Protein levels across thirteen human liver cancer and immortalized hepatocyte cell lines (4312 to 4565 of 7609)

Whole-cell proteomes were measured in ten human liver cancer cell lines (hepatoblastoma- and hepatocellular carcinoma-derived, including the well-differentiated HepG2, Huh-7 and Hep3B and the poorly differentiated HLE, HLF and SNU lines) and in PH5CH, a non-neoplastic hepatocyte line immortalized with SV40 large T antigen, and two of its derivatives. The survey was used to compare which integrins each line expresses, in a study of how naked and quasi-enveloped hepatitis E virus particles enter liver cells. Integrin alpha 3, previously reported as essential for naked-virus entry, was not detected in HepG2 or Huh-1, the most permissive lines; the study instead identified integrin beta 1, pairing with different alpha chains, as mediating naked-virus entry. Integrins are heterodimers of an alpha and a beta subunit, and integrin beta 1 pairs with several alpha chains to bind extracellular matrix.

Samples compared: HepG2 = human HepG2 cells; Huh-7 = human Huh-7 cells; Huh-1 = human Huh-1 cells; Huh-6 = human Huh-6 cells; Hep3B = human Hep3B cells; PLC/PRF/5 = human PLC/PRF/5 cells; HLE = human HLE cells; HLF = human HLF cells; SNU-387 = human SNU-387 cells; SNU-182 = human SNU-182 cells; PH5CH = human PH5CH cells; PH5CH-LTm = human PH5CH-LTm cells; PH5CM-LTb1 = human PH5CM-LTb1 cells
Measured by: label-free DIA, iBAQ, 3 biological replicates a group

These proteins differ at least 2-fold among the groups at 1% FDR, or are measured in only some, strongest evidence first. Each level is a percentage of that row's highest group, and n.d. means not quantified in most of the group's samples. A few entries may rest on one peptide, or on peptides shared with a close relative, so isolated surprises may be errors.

symbol,protein,HepG2,Huh-7,Huh-1,Huh-6,Hep3B,PLC/PRF/5,HLE,HLF,SNU-387,SNU-182,PH5CH,PH5CH-LTm,PH5CM-LTb1
SCLY,Selenocysteine lyase,100,42,42,37,68,38,20,22,34,36,31,34,40
SNX5,Sorting nexin-5,57,68,50,100,57,33,68,50,70,46,31,35,35
AK5,Adenylate kinase isoenzyme 5,39,39,77,46,45,21,68,36,100,85,68,88,80
PBLD,Phenazine biosynthesis-like domain-containing protein,14,38,100,7,19,n.d.,5,10,n.d.,61,21,6,12
ZNF670,Zinc finger protein 670,n.d.,100,31,28,22,15,n.d.,n.d.,n.d.,n.d.,8,n.d.,25
EDRF1,Erythroid differentiation-related factor 1,28,29,31,69,40,31,39,36,56,43,99,100,88
MAP4K3,Mitogen-activated protein kinase kinase kinase kinase 3,48,38,27,35,31,59,100,45,15,47,31,19,19
MMP15,Matrix metalloproteinase-15,97,87,42,100,39,63,n.d.,n.d.,n.d.,53,29,10,21
MBP,Myelin basic protein,n.d.,n.d.,n.d.,23,37,100,n.d.,4,36,41,26,21,n.d.
SLC15A1,Solute carrier family 15 member 1,n.d.,n.d.,8,n.d.,8,100,n.d.,n.d.,n.d.,n.d.,n.d.,n.d.,n.d.
MIX23,Protein MIX23,88,100,76,69,85,56,42,29,30,50,38,31,27
TMEM68,DGAT1/2-independent enzyme synthesizing storage lipids,33,68,50,48,21,24,16,13,26,100,26,31,28
MSH2,DNA mismatch repair protein Msh2,75,42,71,85,60,100,96,100,59,94,80,98,98
ZFAND6,AN1-type zinc finger protein 6,34,84,64,38,67,100,38,41,11,24,60,30,24
MRPL48,Large ribosomal subunit protein mL48,100,67,95,66,56,69,61,49,55,53,60,31,37
SNX24,Sorting nexin-24,68,42,53,100,49,56,53,47,23,94,45,15,25
OTUB1,Ubiquitin thioesterase OTUB1,78,47,65,61,81,100,67,69,35,84,56,63,61
SIGMAR1,Sigma non-opioid intracellular receptor 1,34,18,100,55,28,82,17,29,41,n.d.,22,12,17
KDM4A,Lysine-specific demethylase 4A,53,78,80,61,100,33,45,37,16,65,49,37,23
SACM1L,Phosphatidylinositol-3-phosphatase SAC1,56,100,84,62,31,91,71,53,60,85,33,40,45
CHD1,Chromodomain-helicase-DNA-binding protein 1,71,53,91,60,70,67,91,100,31,44,73,76,75
DUSP11,RNA/RNP complex-1-interacting phosphatase,88,58,82,100,57,91,39,57,14,96,35,21,11
ADAMTSL4,ADAMTS-like protein 4,93,100,25,21,93,41,40,49,95,39,66,91,87
DDX27,Probable ATP-dependent RNA helicase DDX27,88,53,100,72,41,75,94,94,39,63,60,74,81
CTDNEP1,CTD nuclear envelope phosphatase 1,52,25,41,27,29,42,52,76,100,17,37,72,68
SBF1,Myotubularin-related protein 5,61,100,25,29,55,44,64,46,87,26,39,32,16
ZNF706,Zinc finger protein 706,15,21,100,18,21,25,18,25,10,8,56,86,26
ALDH1L2,Mitochondrial 10-formyltetrahydrofolate dehydrogenase,31,25,19,100,n.d.,17,n.d.,n.d.,31,7,n.d.,n.d.,8
SPAG1,Sperm-associated antigen 1,26,33,62,49,70,69,73,44,18,23,64,77,100
FLYWCH1,FLYWCH-type zinc finger-containing protein 1,46,52,21,39,17,72,74,67,49,100,61,40,40
ARID5B,AT-rich interactive domain-containing protein 5B,37,23,27,97,56,12,86,69,45,91,100,55,87
HEG1,Protein HEG homolog 1,14,100,33,52,14,18,36,37,94,84,43,24,25
TNFRSF21,Tumor necrosis factor receptor superfamily member 21,76,100,19,52,18,13,26,20,30,27,32,65,57
DFFB,DNA fragmentation factor subunit beta,90,30,71,100,44,94,23,13,n.d.,68,30,38,22
TAF1,Transcription initiation factor TFIID subunit 1,87,63,100,76,56,65,43,61,39,33,76,12,11
MEF2B,Myocyte-specific enhancer factor 2B,17,47,16,22,42,9,20,14,100,20,76,80,n.d.
CDKN2C,Cyclin-dependent kinase 4 inhibitor C,n.d.,5,8,n.d.,n.d.,n.d.,35,20,100,n.d.,12,n.d.,n.d.
SERPINA5,Plasma serine protease inhibitor,91,100,n.d.,20,69,n.d.,n.d.,n.d.,n.d.,n.d.,n.d.,n.d.,21
BRF1,Transcription factor IIIB 90 kDa subunit,54,n.d.,1,48,30,75,37,57,44,100,69,43,48
SLC7A1,High affinity cationic amino acid transporter 1,100,22,45,83,44,31,43,87,41,54,97,100,85
SFXN1,Sideroflexin-1,53,38,48,59,28,39,44,33,56,100,36,52,60
MB21D2,Nucleotidyltransferase MB21D2,38,41,7,44,33,10,75,83,65,100,50,35,17
ME2,"NAD-dependent malic enzyme, mitochondrial",52,100,60,67,38,100,36,50,69,77,47,36,32
MCMBP,Mini-chromosome maintenance complex-binding protein,40,34,65,47,45,45,100,62,46,28,93,60,57
RARS1,"Arginine--tRNA ligase, cytoplasmic",57,44,63,71,38,56,78,62,56,100,47,61,64
GSPT2,Eukaryotic peptide chain release factor GTP-binding subunit ERF3B,76,54,53,79,64,100,63,78,49,72,39,17,22
CEBPA,CCAAT/enhancer-binding protein alpha,67,97,89,34,100,22,n.d.,n.d.,n.d.,n.d.,n.d.,n.d.,n.d.
HAS1,Hyaluronan synthase 1,77,93,100,89,69,81,87,87,28,78,62,38,37
PDLIM1,PDZ and LIM domain protein 1,53,60,61,97,46,18,39,10,100,45,47,36,32
RGPD5,RANBP2-like and GRIP domain-containing protein 5/6,17,17,21,100,13,31,15,19,36,55,13,26,28
PHYHD1,Phytanoyl-CoA dioxygenase domain-containing protein 1,73,54,n.d.,100,n.d.,n.d.,13,n.d.,n.d.,n.d.,n.d.,n.d.,n.d.
AKAP11,A-kinase anchor protein 11,30,22,28,29,35,67,87,97,100,30,72,75,55
PPA1,Inorganic pyrophosphatase,49,66,100,67,37,88,71,59,36,91,49,55,60
TIMMDC1,"Complex I assembly factor TIMMDC1, mitochondrial",40,47,31,28,77,100,38,29,25,32,36,40,47
ALDH8A1,2-aminomuconic semialdehyde dehydrogenase,13,68,100,n.d.,30,n.d.,n.d.,n.d.,45,n.d.,13,n.d.,n.d.
FADS3,Fatty acid desaturase 3,33,30,22,100,7,24,45,70,33,34,43,10,37
SIMC1,SUMO-interacting motif-containing protein 1,10,6,n.d.,100,n.d.,n.d.,8,3,8,35,n.d.,n.d.,n.d.
POGLUT1,Protein O-glucosyltransferase 1,64,61,26,77,100,87,45,42,60,60,58,61,55
FNIP1,Folliculin-interacting protein 1,5,n.d.,n.d.,n.d.,n.d.,n.d.,100,25,15,13,6,31,20
FAM32A,Protein FAM32A,69,60,29,50,67,26,47,49,44,54,100,99,84
NUMB,Protein numb homolog,43,43,52,36,52,50,59,50,100,69,74,93,85
PHLPP1,PH domain leucine-rich repeat-containing protein phosphatase 1,50,24,8,75,12,12,6,7,8,5,100,21,15
GALNT10,Polypeptide N-acetylgalactosaminyltransferase 10,29,30,34,48,3,40,21,20,100,39,38,62,56
TMEM237,Transmembrane protein 237,26,100,25,28,48,41,74,53,19,97,50,72,65
RSL1D1,Ribosomal L1 domain-containing protein 1,100,34,52,64,43,57,47,63,29,55,41,55,60
SIPA1,Signal-induced proliferation-associated protein 1,33,35,34,42,88,35,84,90,84,41,100,77,74
KMT2A,Histone-lysine N-methyltransferase 2A,58,66,69,16,83,89,100,94,14,46,87,18,33
METTL8,"tRNA N(3)-cytidine methyltransferase METTL8, mitochondrial",100,33,41,75,49,28,27,25,9,24,25,34,36
PTPN2,Tyrosine-protein phosphatase non-receptor type 2,39,84,52,54,31,76,55,56,25,85,86,61,100
TBC1D24,TBC1 domain family member 24,94,52,78,29,83,58,47,53,66,100,86,85,85
RHOT2,Mitochondrial Rho GTPase 2,100,55,54,36,56,55,62,61,60,32,61,60,63
OGFOD3,2-oxoglutarate and iron-dependent oxygenase domain-containing protein 3,100,43,44,70,15,54,91,78,72,50,22,12,n.d.
GEM,GTP-binding protein GEM,84,55,45,34,53,48,67,60,73,28,63,100,93
NPEPPS,Puromycin-sensitive aminopeptidase,81,46,54,61,65,100,46,50,82,75,49,46,45
VPS35,Vacuolar protein sorting-associated protein 35,66,53,65,37,45,76,100,85,93,68,60,75,86
NSMCE4A,Non-structural maintenance of chromosomes element 4 homolog A,100,27,50,62,46,37,61,69,40,24,59,66,69
FUT11,GDP-fucose protein O-fucosyltransferase 4,5,19,13,n.d.,7,58,54,100,12,63,50,32,20
DENND2B,DENN domain-containing protein 2B,25,12,19,36,100,26,17,17,19,69,25,18,16
SUPT6H,Transcription elongation factor SPT6,32,47,24,61,41,100,22,22,17,30,35,31,41
NDUFS7,"NADH dehydrogenase [ubiquinone] iron-sulfur protein 7, mitochondrial",100,49,60,31,60,58,42,44,64,46,43,41,41
RRP1,Ribosomal RNA processing protein 1 homolog A,80,43,69,77,54,59,100,82,27,49,77,55,85
TNFAIP8L1,Tumor necrosis factor alpha-induced protein 8-like protein 1,13,27,7,n.d.,100,n.d.,n.d.,n.d.,22,n.d.,n.d.,n.d.,n.d.
DXO,Decapping and exoribonuclease protein,33,13,100,39,9,77,45,32,44,25,20,18,14
IFT74,Intraflagellar transport protein 74 homolog,5,5,n.d.,46,n.d.,45,72,80,68,59,47,75,100
CRTC2,CREB-regulated transcription coactivator 2,41,85,88,13,45,40,55,100,61,68,55,11,32
POLR1E,DNA-directed RNA polymerase I subunit RPA49,48,45,73,66,50,56,93,100,28,57,57,67,69
MTFMT,"Methionyl-tRNA formyltransferase, mitochondrial",100,98,53,56,29,46,26,25,15,60,33,23,35
HSD3B7,3 beta-hydroxysteroid dehydrogenase type 7,100,27,24,n.d.,24,43,3,n.d.,16,11,n.d.,n.d.,3
BLOC1S4,Biogenesis of lysosome-related organelles complex 1 subunit 4,63,36,66,42,100,79,57,42,48,40,53,17,16
DYNC1LI2,Cytoplasmic dynein 1 light intermediate chain 2,86,49,65,33,40,72,50,57,77,89,70,87,100
RAB8A,Ras-related protein Rab-8A,54,77,37,54,53,70,41,49,71,37,69,96,100
MAPRE1,Microtubule-associated protein RP/EB family member 1,44,57,58,63,56,49,91,100,74,44,47,46,41
HAUS7,HAUS augmin-like complex subunit 7,14,40,12,22,43,n.d.,63,24,77,54,82,100,90
GOLGA4,Golgin subfamily A member 4,58,100,55,79,23,59,53,32,38,51,38,24,34
PRIM1,DNA primase small subunit,38,47,49,59,49,58,100,61,26,30,78,79,82
ASPM,Abnormal spindle-like microcephaly-associated protein,30,70,100,47,69,46,28,89,3,27,35,25,21
SEC22B,Vesicle-trafficking protein SEC22b,38,39,26,34,30,43,45,74,100,43,30,36,34
CMTM6,CKLF-like MARVEL transmembrane domain-containing protein 6,17,39,17,16,13,22,20,19,100,15,18,17,20
FNTA,Protein farnesyltransferase/geranylgeranyltransferase type-1 subunit alpha,90,78,53,51,82,100,34,30,47,54,53,60,66
RIPK1,Receptor-interacting serine/threonine-protein kinase 1,38,39,53,36,79,90,88,100,81,72,70,61,53
MPDZ,Multiple PDZ domain protein,26,47,20,32,35,31,56,59,54,100,51,32,46
PPP1R12C,Protein phosphatase 1 regulatory subunit 12C,38,37,31,22,39,51,52,59,38,100,26,23,18
BBS2,BBSome complex member BBS2,18,8,n.d.,6,5,9,92,100,83,71,35,n.d.,n.d.
TM9SF4,Transmembrane 9 superfamily member 4,100,68,49,71,68,37,34,44,66,51,42,44,37
WDR46,WD repeat-containing protein 46,100,37,65,58,35,74,60,67,20,37,43,37,41
ADD1,Alpha-adducin,48,100,42,90,62,47,38,50,75,39,36,41,40
TBC1D12,TBC1 domain family member 12,n.d.,69,100,19,5,34,36,42,44,6,29,13,6
VDAC2,Non-selective voltage-gated ion channel VDAC2,75,46,100,84,52,42,64,62,54,86,62,63,67
PPIC,Peptidyl-prolyl cis-trans isomerase C,13,18,28,42,15,40,21,34,61,100,18,11,11
FABP4,"Fatty acid-binding protein, adipocyte",19,n.d.,n.d.,n.d.,n.d.,11,n.d.,n.d.,n.d.,100,n.d.,n.d.,n.d.
AP3B1,AP-3 complex subunit beta-1,54,64,58,36,35,60,48,49,100,53,34,46,52
MTA1,Metastasis-associated protein MTA1,66,39,40,55,100,55,30,38,31,83,41,31,39
TARS3,"Threonine--tRNA ligase 2, cytoplasmic",41,31,43,46,63,50,28,42,51,69,48,91,100
FBXO30,F-box only protein 30,49,35,36,100,22,43,40,53,52,43,28,27,10
ANKFY1,Rabankyrin-5,49,40,56,44,56,27,39,53,62,22,86,100,100
NOL12,Nucleolar protein 12,39,28,84,53,37,49,39,100,18,15,28,20,13
G3BP2,Ras GTPase-activating protein-binding protein 2,74,82,78,93,90,68,70,77,43,69,98,91,100
EIF2B4,Translation initiation factor eIF2B subunit delta,94,76,92,100,48,82,59,67,59,61,46,35,38
SCAF4,SR-related and CTD-associated factor 4,76,68,46,89,100,93,48,55,27,61,68,69,90
PTPA,Serine/threonine-protein phosphatase 2A activator,57,100,95,47,57,62,46,43,66,92,87,97,92
CDA,Cytidine deaminase,13,n.d.,26,8,n.d.,100,n.d.,n.d.,22,91,8,37,16
AMZ2,Archaemetzincin-2,68,20,n.d.,n.d.,9,50,83,100,85,70,33,60,72
SERPINI1,Neuroserpin,17,16,n.d.,100,63,n.d.,n.d.,n.d.,n.d.,n.d.,n.d.,n.d.,n.d.
RNF40,E3 ubiquitin-protein ligase BRE1B,39,32,43,33,39,33,51,56,42,49,80,99,100
NSA2,Ribosome biogenesis protein NSA2 homolog,79,44,94,67,47,60,100,90,37,61,64,78,81
CENPV,Centromere protein V,89,51,100,50,62,51,34,49,18,58,50,39,47
FOXRED1,FAD-dependent oxidoreductase domain-containing protein 1,100,52,65,61,53,62,30,35,43,73,39,34,38
TMLHE,"Trimethyllysine dioxygenase, mitochondrial",100,22,84,82,30,56,42,45,78,80,34,14,n.d.
ERC1,ELKS/Rab6-interacting/CAST family member 1,33,34,40,47,31,54,100,92,66,20,41,46,43
PANK3,Pantothenate kinase 3,23,100,38,63,33,42,75,66,27,43,37,53,20
RLIG1,RNA ligase 1,26,34,100,67,26,69,78,92,37,69,30,51,55
NAB2,NGFI-A-binding protein 2,46,46,33,82,40,54,100,85,21,44,56,66,49
CCDC137,Coiled-coil domain-containing protein 137,42,14,37,19,21,37,100,53,17,25,26,17,27
R3HCC1,R3H and coiled-coil domain-containing protein 1,29,76,n.d.,13,32,16,100,78,61,n.d.,41,51,54
YWHAH,14-3-3 protein eta,28,50,41,66,100,47,58,76,94,42,55,71,67
GLMP,Glycosylated lysosomal membrane protein,16,34,39,43,43,100,n.d.,29,n.d.,n.d.,n.d.,n.d.,n.d.
PCF11,Pre-mRNA cleavage complex 2 protein Pcf11,57,100,66,100,84,76,68,65,62,25,48,44,32
ITGB1BP1,Integrin beta-1-binding protein 1,26,20,29,23,21,37,41,53,61,18,59,100,74
TSPAN8,Tetraspanin-8,n.d.,n.d.,100,n.d.,10,57,n.d.,n.d.,11,n.d.,n.d.,n.d.,n.d.
PPAT,Amidophosphoribosyltransferase,96,74,68,63,98,50,100,88,33,80,85,86,75
AMFR,E3 ubiquitin-protein ligase AMFR,41,48,40,27,26,31,100,62,54,43,38,40,44
SNIP1,Smad nuclear-interacting protein 1,100,38,78,80,54,83,63,80,16,80,87,37,33
GMPS,GMP synthase [glutamine-hydrolyzing],65,38,64,84,81,56,71,81,57,68,100,100,93
ANXA11,Annexin A11,36,51,97,84,68,89,97,75,100,46,64,62,54
NOP14,Nucleolar protein 14,100,52,72,72,70,71,72,81,28,66,66,55,66
ANKRD11,Ankyrin repeat domain-containing protein 11,64,49,22,55,33,13,64,60,63,22,100,86,87
CTCF,Transcriptional repressor CTCF,87,77,100,78,34,61,60,77,16,28,29,20,20
MRPL1,Large ribosomal subunit protein uL1m,100,51,75,63,38,54,46,45,40,59,61,83,86
PLEKHA6,Pleckstrin homology domain-containing family A member 6,55,44,89,91,100,94,63,58,11,40,29,4,7
SNCA,Alpha-synuclein,n.d.,n.d.,n.d.,n.d.,n.d.,n.d.,100,93,13,10,18,n.d.,n.d.
GGCT,Gamma-glutamylcyclotransferase,44,35,61,66,100,66,36,38,58,66,69,81,97
ZNF592,Zinc finger protein 592,55,86,59,100,63,54,32,27,54,19,64,52,55
RAB3IP,Rab-3A-interacting protein,27,59,34,54,89,100,65,64,n.d.,34,29,20,50
PRKRIP1,PRKR-interacting protein 1,32,58,52,50,62,60,46,45,23,31,100,37,52
ZFAND5,AN1-type zinc finger protein 5,24,92,100,79,48,73,23,34,28,40,68,25,17
CTDSP1,Carboxy-terminal domain RNA polymerase II polypeptide A small phosphatase 1,88,33,62,34,43,54,20,47,100,24,19,16,15
LIMK2,LIM domain kinase 2,100,n.d.,n.d.,98,48,n.d.,13,21,n.d.,27,22,16,n.d.
SKI,Ski oncogene,58,67,6,21,n.d.,100,80,64,n.d.,n.d.,n.d.,n.d.,14
ALDOC,Fructose-bisphosphate aldolase C,37,42,46,24,29,37,45,48,100,64,40,71,68
MRPL35,Large ribosomal subunit protein bL35m,100,36,80,58,40,61,46,51,25,41,41,16,22
UBE2M,NEDD8-conjugating enzyme Ubc12,32,64,61,47,79,75,87,79,75,68,83,100,80
SALL1,Sal-like protein 1,22,54,25,100,37,n.d.,n.d.,n.d.,n.d.,6,6,n.d.,n.d.
TMCO3,Transmembrane and coiled-coil domain-containing protein 3,13,50,17,23,19,51,n.d.,13,100,89,15,n.d.,n.d.
BYSL,Bystin,100,39,53,52,49,43,67,92,30,57,71,77,83
RBM19,Probable RNA-binding protein 19,83,59,75,100,51,61,73,72,30,49,60,60,57
ZC3H8,Zinc finger CCCH domain-containing protein 8,59,56,63,100,29,50,40,24,19,44,78,76,99
NRAS,GTPase NRas,45,50,31,46,37,40,74,63,100,48,53,61,51
CPNE8,Copine-8,38,53,66,42,27,100,53,44,63,65,55,86,97
TNPO1,Transportin-1,42,49,97,55,48,45,80,72,58,72,69,84,100
PYROXD1,Pyridine nucleotide-disulfide oxidoreductase domain-containing protein 1,6,27,29,100,38,16,35,25,19,n.d.,37,23,27
MTMR14,"Phosphatidylinositol-3,5-bisphosphate 3-phosphatase MTMR14",26,40,63,38,68,36,45,31,100,60,25,10,23
CALCOCO1,Calcium-binding and coiled-coil domain-containing protein 1,16,35,26,21,9,39,56,37,38,100,33,14,35
UNC13B,Protein unc-13 homolog B,62,100,55,81,97,80,39,78,50,20,65,n.d.,2
CDCA2,Cell division cycle-associated protein 2,24,100,26,52,40,39,63,60,12,20,65,63,74
MORC2,ATPase MORC2,61,91,44,41,100,29,22,31,33,38,64,56,56
EEF1B2,Elongation factor 1-beta,45,77,61,53,100,36,53,50,66,58,70,95,92
UBA3,NEDD8-activating enzyme E1 catalytic subunit,60,62,70,59,50,74,100,80,92,97,42,41,40
CEP41,Centrosomal protein of 41 kDa,27,63,35,34,70,44,43,54,81,86,99,100,86
PPP2R5D,Serine/threonine-protein phosphatase 2A 56 kDa regulatory subunit delta isoform,56,26,30,35,49,47,72,71,100,53,49,42,38
XPNPEP3,Xaa-Pro aminopeptidase 3,43,56,33,38,55,30,39,28,40,51,74,99,100
PRKCSH,Glucosidase 2 subunit beta,29,87,25,31,82,58,58,31,100,47,59,73,75
TMEM35B,Transmembrane protein 35B,30,21,33,73,15,55,48,40,100,17,32,n.d.,n.d.
NOLC1,Nucleolar and coiled-body phosphoprotein 1,40,32,53,37,24,37,56,50,27,22,59,100,91
CLTB,Clathrin light chain B,13,54,21,42,54,16,75,30,82,54,62,93,100
CASP6,Caspase-6,38,79,75,100,87,50,18,35,32,85,43,24,32
SETD7,Histone-lysine N-methyltransferase SETD7,n.d.,100,34,34,44,68,32,53,67,63,82,82,96
UFM1,Ubiquitin-fold modifier 1,43,42,27,40,40,23,49,29,100,41,25,48,51
LOXL4,Lysyl oxidase homolog 4,14,29,n.d.,n.d.,100,73,n.d.,n.d.,n.d.,27,n.d.,n.d.,n.d.
TMEM51,Transmembrane protein 51,34,n.d.,11,43,48,10,37,49,100,n.d.,17,25,15
GGA2,ADP-ribosylation factor-binding protein GGA2,90,58,17,62,70,12,100,84,49,37,69,83,74
TECPR1,Tectonin beta-propeller repeat-containing protein 1,60,11,52,42,14,100,n.d.,8,41,50,10,n.d.,n.d.
ZNFX1,NFX1-type zinc finger-containing protein 1,22,23,63,63,22,46,100,84,64,34,45,59,51
TOP3B,DNA topoisomerase 3-beta-1,39,12,18,78,13,48,30,21,6,100,15,5,6
MRPL39,Large ribosomal subunit protein mL39,100,44,65,63,52,62,59,54,36,50,49,34,45
SAR1B,Small COPII coat GTPase SAR1B,51,40,100,30,25,93,50,54,66,55,42,48,57
COA6,Cytochrome c oxidase assembly factor 6 homolog,100,39,86,54,99,80,26,38,28,41,42,37,30
TMEM160,Transmembrane protein 160,52,100,85,46,47,92,62,54,53,35,40,43,44
GBF1,Golgi-specific brefeldin A-resistance guanine nucleotide exchange factor 1,46,62,51,65,40,85,82,95,100,49,57,50,48
PWP1,Periodic tryptophan protein 1 homolog,36,50,71,49,51,76,100,99,27,65,53,57,50
YTHDC1,YTH domain-containing protein 1,53,78,100,59,77,57,43,50,27,55,50,48,35
DLK1,Protein delta homolog 1,100,96,n.d.,n.d.,26,n.d.,n.d.,n.d.,n.d.,n.d.,n.d.,n.d.,n.d.
SLC25A19,Mitochondrial thiamine pyrophosphate carrier,77,27,73,49,68,70,59,43,19,60,55,79,100
GALK1,Galactokinase,60,35,100,28,41,37,45,23,78,51,29,36,36
MATN2,Matrilin-2,n.d.,17,14,n.d.,7,n.d.,47,28,n.d.,100,37,24,19
STAT1,Signal transducer and activator of transcription 1-alpha/beta,38,43,49,54,40,74,52,65,74,100,46,39,38
KLHL42,Kelch-like protein 42,40,46,24,37,22,19,96,96,100,91,66,66,33
RAF1,RAF proto-oncogene serine/threonine-protein kinase,30,79,73,71,79,67,70,58,100,66,74,73,75
PCBD1,Pterin-4-alpha-carbinolamine dehydratase,35,42,76,49,33,20,87,32,21,17,100,83,83
CDC42BPA,Serine/threonine-protein kinase MRCK alpha,18,55,36,20,43,59,37,58,100,49,61,58,68
PAPOLG,Poly(A) polymerase gamma,35,60,34,100,55,66,51,50,15,75,54,68,65
SMARCAD1,SWI/SNF-related matrix-associated actin-dependent regulator of chromatin subfamily A containing DEAD/H box 1,98,80,86,96,72,77,79,100,19,93,91,67,73
DMXL1,DmX-like protein 1,15,11,18,17,16,100,24,29,25,24,16,7,5
LAMTOR5,Ragulator complex protein LAMTOR5,n.d.,n.d.,n.d.,n.d.,3,n.d.,33,n.d.,100,n.d.,19,22,47
ZBTB7A,Zinc finger and BTB domain-containing protein 7A,18,15,56,n.d.,40,31,75,55,100,n.d.,57,50,53
RALBP1,RalA-binding protein 1,13,30,25,34,23,27,50,61,57,100,25,32,22
MGRN1,E3 ubiquitin-protein ligase MGRN1,100,60,17,60,40,16,23,42,27,38,19,12,14
TMEM245,Transmembrane protein 245,58,44,21,57,26,65,25,27,100,69,26,33,42
PHAX,Phosphorylated adapter RNA export protein,30,45,75,39,45,43,100,75,64,55,71,88,76
HUS1,Checkpoint protein HUS1,14,79,39,37,100,34,38,27,82,44,61,21,21
PRIM2,DNA primase large subunit,36,43,34,45,40,56,89,60,41,34,85,100,97
CAPRIN1,Caprin-1,60,55,50,56,100,37,88,83,52,64,71,91,83
TSC1,Hamartin,63,96,55,100,78,15,42,32,40,89,57,44,38
WIPF1,WAS/WASL-interacting protein family member 1,n.d.,38,n.d.,n.d.,n.d.,n.d.,n.d.,n.d.,n.d.,38,100,6,n.d.
FAM136A,Protein FAM136A,100,63,77,47,54,74,33,28,28,49,28,29,23
ARID1B,AT-rich interactive domain-containing protein 1B,71,47,33,24,45,54,33,44,43,100,35,34,28
ARMH3,Armadillo-like helical domain-containing protein 3,49,46,39,60,16,100,54,79,54,29,31,29,33
HDGF,Hepatoma-derived growth factor,42,76,100,53,84,70,42,54,51,34,54,43,32
COMMD9,COMM domain-containing protein 9,24,27,27,32,61,12,90,33,72,40,100,75,84
DAPK3,Death-associated protein kinase 3,32,55,17,80,43,31,57,51,100,90,36,36,37
DCTN1,Dynactin subunit 1,41,61,64,49,62,77,97,81,100,63,66,55,53
HMGN4,High mobility group nucleosome-binding domain-containing protein 4,75,49,50,26,68,100,49,56,46,33,49,23,17
RASA2,Ras GTPase-activating protein 2,23,22,32,70,19,28,n.d.,10,100,36,32,27,30
TMEM37,Voltage-dependent calcium channel gamma-like subunit,11,100,10,n.d.,17,n.d.,n.d.,n.d.,n.d.,n.d.,n.d.,n.d.,n.d.
RBM28,RNA-binding protein 28,80,64,100,80,38,99,63,61,46,62,66,92,98
SLC4A1AP,Kanadaptin,56,43,51,50,49,49,80,73,35,71,97,93,100
ZDHHC8,Palmitoyltransferase ZDHHC8,n.d.,n.d.,n.d.,n.d.,n.d.,n.d.,23,24,50,100,6,n.d.,n.d.
PEX14,Peroxisomal membrane protein PEX14,47,30,25,42,29,14,82,38,100,37,63,72,61
SEC61G,Protein transport protein Sec61 subunit gamma,70,100,42,91,50,78,22,25,33,30,36,16,23
CBL,E3 ubiquitin-protein ligase CBL,30,25,22,31,38,59,100,57,48,59,47,47,38
VAPA,Vesicle-associated membrane protein-associated protein A,46,67,89,61,33,70,49,62,100,88,48,40,44
COG8,Conserved oligomeric Golgi complex subunit 8,100,49,56,38,30,100,33,42,82,70,47,40,41
LSG1,Large subunit GTPase 1 homolog,54,67,94,81,93,38,42,41,55,45,93,100,90
PRKAA1,5'-AMP-activated protein kinase catalytic subunit alpha-1,40,73,60,30,53,58,63,70,77,100,58,66,65
ZNF281,Zinc finger protein 281,34,80,69,40,100,30,53,38,30,92,68,85,80
CREB1,Cyclic AMP-responsive element-binding protein 1,32,33,26,28,44,23,34,29,40,32,55,100,84
PRKCZ,Protein kinase C zeta type,31,n.d.,n.d.,100,87,28,30,18,n.d.,39,29,38,47
BCAT2,"Branched-chain-amino-acid aminotransferase, mitochondrial",n.d.,27,100,n.d.,57,60,10,69,94,83,28,11,6
CIP2A,Protein CIP2A,27,100,57,50,50,32,45,46,38,38,71,71,70
NECTIN1,Nectin-1,61,28,76,n.d.,14,18,n.d.,n.d.,100,24,18,n.d.,n.d.
DIXDC1,Dixin,61,70,69,24,50,100,28,20,n.d.,7,n.d.,15,16
CNIH4,Protein cornichon homolog 4,45,44,57,52,66,94,47,61,60,100,50,11,19
NACC2,Nucleus accumbens-associated protein 2,43,21,62,100,42,55,10,36,17,6,43,46,48
FH,"Fumarate hydratase, mitochondrial",50,41,48,52,55,58,32,43,53,100,55,61,63
EXOSC7,Exosome complex component RRP42,100,78,97,81,78,41,93,64,30,67,80,96,89